**Polar metabolites in caecal contents of conventional, germ-free and colonized germ-free mice after acute restraint stress (positive-mode early-eluting LC-MS)**

Caecal contents were taken from adult male C57BL/6J mice of three microbial states: conventional, germ-free, and germ-free mice colonized at weaning by housing them on bedding from conventional mice. Within each state, mice were either left unstressed or restrained in a perforated 50 mL tube for 15 minutes and culled immediately or 45 minutes afterwards; unstressed controls were moved to fresh cages and transported the same way. Metabolites were measured by untargeted reversed-phase LC-MS in positive ion mode.

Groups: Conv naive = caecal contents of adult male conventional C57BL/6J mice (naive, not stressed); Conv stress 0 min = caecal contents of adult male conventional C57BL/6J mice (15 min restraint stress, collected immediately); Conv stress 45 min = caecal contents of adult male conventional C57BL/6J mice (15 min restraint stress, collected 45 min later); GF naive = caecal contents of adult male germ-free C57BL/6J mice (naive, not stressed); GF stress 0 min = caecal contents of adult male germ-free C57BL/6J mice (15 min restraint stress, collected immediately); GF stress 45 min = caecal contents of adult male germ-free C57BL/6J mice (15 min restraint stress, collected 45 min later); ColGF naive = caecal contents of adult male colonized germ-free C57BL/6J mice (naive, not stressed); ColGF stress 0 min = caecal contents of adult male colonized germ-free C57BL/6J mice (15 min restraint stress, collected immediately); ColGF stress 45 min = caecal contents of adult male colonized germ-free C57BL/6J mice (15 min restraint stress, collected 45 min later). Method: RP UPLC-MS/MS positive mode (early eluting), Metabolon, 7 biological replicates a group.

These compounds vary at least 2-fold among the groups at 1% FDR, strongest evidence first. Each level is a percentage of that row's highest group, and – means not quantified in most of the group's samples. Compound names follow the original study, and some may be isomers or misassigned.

Compound,Conv naive,Conv stress 0 min,Conv stress 45 min,GF naive,GF stress 0 min,GF stress 45 min,ColGF naive,ColGF stress 0 min,ColGF stress 45 min
Imidazolepropionic acid,50,65,92,<1,<1,<1,58,80,100
Hercynine (tentative),<1,<1,<1,90,100,91,<1,<1,<1
N-Acetylglutamic acid,86,82,96,1,<1,<1,62,100,93
Formiminoglutamic acid,42,36,46,<1,<1,<1,53,100,57
CMP,50,97,47,1,<1,<1,61,100,53
"N,N,N-Trimethyl-5-aminovaleric acid",90,94,100,<1,1,<1,70,85,93
Uracil,76,100,98,1,<1,1,68,81,85
Guanine,78,90,100,1,2,1,42,64,70
AMP,62,100,26,<1,<1,1,73,82,72
Deoxycarnitine,42,75,90,2,2,1,46,100,59
N-Methylproline,78,92,100,1,1,<1,91,38,77
Pipecolic acid,95,100,87,2,2,2,99,71,91
Citrulline,90,70,100,2,2,2,81,82,89
5-Aminovaleric acid,68,49,57,<1,<1,<1,70,80,100
N-Acetylglucosamine or N-Acetylgalactosamine,77,74,100,2,2,2,90,50,71
N6-Methyladenosine,100,93,87,4,2,3,52,64,53
Nicotinic acid,69,82,78,2,3,3,50,80,100
Lys-Leu,100,34,33,1,1,1,53,21,39
Hypoxanthine,84,90,97,3,3,3,71,76,100
Xanthine,56,81,74,4,3,3,77,100,65
N-Carbamoylputrescine,80,62,45,3,3,3,100,77,74
Phosphocholine,36,28,29,2,1,<1,100,93,48
Diacetylchitobiose,15,11,4,95,100,87,12,4,5
Pantothenic acid,50,46,96,5,6,5,57,77,100
1-Methylguanosine,6,7,9,95,100,89,6,5,7
"N1,N8-Diacetylspermidine (tentative)",31,18,51,2,2,2,38,100,86
Nicotinamide,5,6,6,100,87,77,5,6,6
gamma-Glutamylglutamine,6,6,9,100,96,92,12,9,10
Cystine,3,<1,2,100,90,85,8,2,3
gamma-Glutamyl-epsilon-lysine,9,6,8,93,88,100,10,6,9
Valylglycine,98,54,96,4,4,5,100,35,77
Tryptamine,<1,27,19,<1,<1,<1,28,56,100
Glycylleucine,94,45,79,7,6,5,100,37,74
N-Acetylglutamine,57,55,59,10,9,8,72,71,100
Pyridoxamine,51,46,100,4,4,4,36,62,91
Trimethylamine N-oxide,67,59,43,7,6,3,100,73,75
N1-Acetylspermidine or N8-Acetylspermidine,42,42,65,10,9,8,45,95,100
"N,N,N-Trimethyl-alanylproline betaine",6,2,<1,98,100,96,4,4,2
Riboflavin,8,6,11,88,100,89,7,7,7
Glycylvaline,99,49,84,9,7,7,100,48,79
2'-O-Methylcytidine,17,16,21,100,95,89,11,14,16
Pyridoxal,70,78,100,11,12,11,75,70,72
Pyridoxine,98,81,58,10,9,9,100,73,60
Methionine,83,66,86,16,12,11,100,60,80
2'-Deoxyadenosine,100,86,64,2,2,2,16,63,39
4-Guanidinobutanoic acid,8,6,6,100,98,96,7,8,11
CAR 5:0,11,11,6,97,96,100,6,5,7
Adenosine,84,100,63,4,5,4,24,64,42
N-Acetylmethionine sulfoxide,15,13,13,86,82,100,18,16,17
Glycerol 3-phosphate,100,99,43,7,6,7,91,60,61
Adenine,86,100,70,3,5,3,34,59,45
Glutamic acid,89,83,88,22,19,16,72,100,97
gamma-Glutamylhistidine,5,5,7,100,89,85,9,7,8
Alanylleucine,100,23,42,5,5,4,57,15,26
3-Ureidopropionic acid,44,81,72,8,10,7,69,100,65
Spermidine,21,100,81,5,5,4,24,90,33
Cysteic acid,80,81,100,14,13,13,73,54,52
Cytosine,60,72,82,11,11,10,55,94,100
Urocanic acid,99,65,100,10,13,11,96,74,86
Taurine,19,16,100,8,4,3,54,21,97
Fructosyllysine,23,11,13,100,97,98,39,11,21
1-Methyladenine,61,98,100,12,13,11,61,50,79
Glycylisoleucine,100,32,62,9,7,7,89,26,75
Choline,16,17,15,100,90,83,25,15,13
Nicotinamide riboside,59,69,73,12,11,10,42,91,100
gamma-Glutamylserine,11,11,16,100,92,89,16,21,21
Valylglutamine,100,31,56,6,5,6,89,20,33
Valylleucine,100,30,41,6,7,6,38,25,31
N1-Methyl-4-pyridone-3-carboxamide,5,7,7,70,97,100,8,4,9
gamma-Glutamylthreonine,15,15,20,90,100,95,23,31,30
"N,N-Dimethyl-5-aminovaleric acid",77,59,100,17,19,15,55,69,67
Aspartic acid,82,66,100,23,19,17,99,93,94
Prolylglycine,11,16,15,97,100,100,15,43,15
N-Carbamoylalanine,71,100,84,12,12,11,64,43,82
N-Acetylputrescine,23,33,27,6,6,6,86,57,100
Alanine,86,77,90,36,26,24,100,88,91
Nicotianamine,12,8,8,92,100,88,10,11,7
Creatinine,10,4,4,70,100,84,16,7,4
CAR 4:0;OH,68,70,100,8,8,7,90,22,26
Asparagine,39,19,36,100,89,86,56,3,14
5-Hydroxyindoleacetic acid,75,100,94,16,14,12,62,65,96
N-Acetylasparagine,39,27,41,16,17,16,53,100,58
Phe-Gly,100,26,56,9,6,6,64,11,37
Glycerophosphocholine,14,19,17,100,96,84,30,40,15
Ornithine,74,77,51,22,20,21,100,63,94
3-Aminoisobutyric acid,25,31,30,6,7,5,100,41,28
N-alpha-Acetylornithine,72,62,46,23,24,25,88,100,97
1-Methyladenosine,26,29,38,100,91,97,19,18,21
Threonylphenylalanine,100,53,51,20,15,15,69,43,43
N2-Acetyl-N6-methyllysine,37,68,54,14,17,17,32,100,80
Argininic acid (tentative),47,18,13,86,100,84,35,20,23
Glutaminylleucine,100,17,30,8,8,7,58,10,36
4-Methyl-5-thiazoleethanol,5,100,8,3,4,3,3,4,2
Leucylglutamine (tentative),100,35,35,12,13,11,53,17,33
Serotonin,84,80,66,18,23,21,96,79,100
N6-Carboxymethyllysine,17,20,18,100,97,98,27,23,50
Dimethylglycine,100,67,86,13,12,12,36,25,50
Glycerophosphoglycerol,84,69,94,22,19,19,65,88,100
Tyrosine,80,58,81,35,26,24,100,56,74
N-Acetylarginine,23,19,23,96,100,95,25,37,29
Dihydrobiopterin,26,17,16,100,85,82,28,23,43
N-Acetylglucosaminylasparagine,33,23,28,80,100,95,22,19,19
Mevalonolactone,56,53,54,29,35,18,59,100,64
Creatine,24,21,33,100,89,95,47,10,28
Methylphosphate,21,76,29,92,96,100,17,49,19
gamma-Glutamyltyrosine,36,27,43,100,86,87,49,49,58
1-Methyl-5-imidazoleacetic acid,89,95,100,20,25,23,60,78,63
Triethanolamine,87,78,86,28,33,37,75,100,65
Tryptophylglycine,100,18,32,12,8,7,48,14,23
S-Methylcysteine,87,54,92,30,16,17,95,84,100
Cysteine,45,41,51,88,100,87,43,53,47
1-Methyl-4-imidazoleacetic acid,95,86,89,29,35,32,76,67,100
N-Carboxymethylalanine,50,53,39,27,27,26,69,100,83
gamma-Glutamylvaline,28,24,27,100,91,95,50,61,68
Quinolinic acid,56,100,78,34,31,29,63,70,75
Histidylalanine,100,9,48,36,25,24,46,8,24
gamma-Glutamylglutamic acid,15,22,32,72,100,67,15,58,29
Cysteinesulfinic acid,61,23,51,98,100,86,64,38,63
Hydroxymethylpyrimidine,68,100,71,26,26,22,69,94,49
Homostachydrine (tentative),30,36,39,27,26,30,45,56,100
Proline,41,42,53,98,100,99,63,69,55
Dipicolinic acid,63,88,85,17,20,14,100,79,83
Thiamine,46,32,100,21,20,18,50,59,77
Betaine,39,31,30,100,94,80,49,54,26
"N6,N6,N6-Trimethyllysine",40,50,43,99,100,100,47,53,64
Methionine sulfone,38,39,51,100,83,87,40,39,49
Inosine,99,100,70,29,32,31,58,43,47
Arginine,73,43,55,100,92,89,81,14,52
Imidazolelactic acid,52,52,57,20,23,21,44,48,100
Spermine,14,100,75,35,41,34,9,90,11
N-Acetylproline,9,12,14,23,24,23,10,100,12
gamma-Glutamylphenylalanine,45,38,57,97,95,100,70,69,81
Xanthurenic acid,100,24,77,20,26,18,59,40,85
N-Acetylcitrulline,48,38,58,31,28,25,66,100,85
Leucylalanine,100,41,53,19,31,27,51,22,21
N-Acetylhistidine,45,44,59,88,100,90,50,75,84
Stachydrine,62,48,28,27,29,25,100,71,49
Cysteinylglycine,44,41,48,81,100,82,35,51,46
Cytidine,93,93,100,46,55,51,84,49,69
Putrescine,40,19,29,28,29,30,100,42,75
5-Methyl-2'-deoxycytidine,45,43,42,96,100,90,61,52,63
7-Methylguanine,41,85,100,47,50,48,54,94,77
gamma-Glutamylalanine,52,45,77,97,87,100,55,98,98
Phe-Ala,100,25,49,48,47,43,51,23,27
Threonine,59,49,62,100,96,97,81,70,71
3-Amino-2-piperidone,57,60,44,48,58,46,100,77,66
2-Piperidinone,42,42,39,98,96,100,43,63,49
N-Methylhydroxyproline (tentative),44,38,33,63,72,63,45,23,100
CAR 2:0,34,31,50,100,90,84,34,32,29
N-Acetylneuraminic acid,44,46,91,32,62,32,100,49,58
Phosphate,25,100,33,30,31,30,29,79,23
2-Oxoarginine (tentative),42,72,68,84,100,89,33,44,39
N-Acetyl-1-methylhistidine (tentative),29,27,46,44,59,50,63,40,100
N6-Carboxyethyllysine,31,33,40,97,100,94,50,42,96
Cystathionine,52,53,65,73,100,89,49,64,63
Carnitine,42,51,100,51,48,60,48,52,71
Ergothioneine,70,58,91,49,29,34,100,71,100
Tryptophan,80,43,74,76,52,49,100,60,72
1-Pyrroline-5-carboxylic acid,48,78,97,58,61,63,57,100,86
Guanidoacetic acid,48,69,95,100,94,88,60,82,86
2'-Deoxycytidine,51,54,45,100,99,92,82,48,45

Colonization status shapes these rows far more than stress does. Bacterial products such as imidazole propionate, 5-aminovaleric acid and N,N,N-trimethyl-5-aminovalerate are at or near zero in germ-free contents, as are uracil and hypoxanthine. Diacetylchitobiose, nicotinamide, 1-methylguanosine, cystine and gamma-glutamyl peptides instead accumulate there, presumably because no microbes consume them.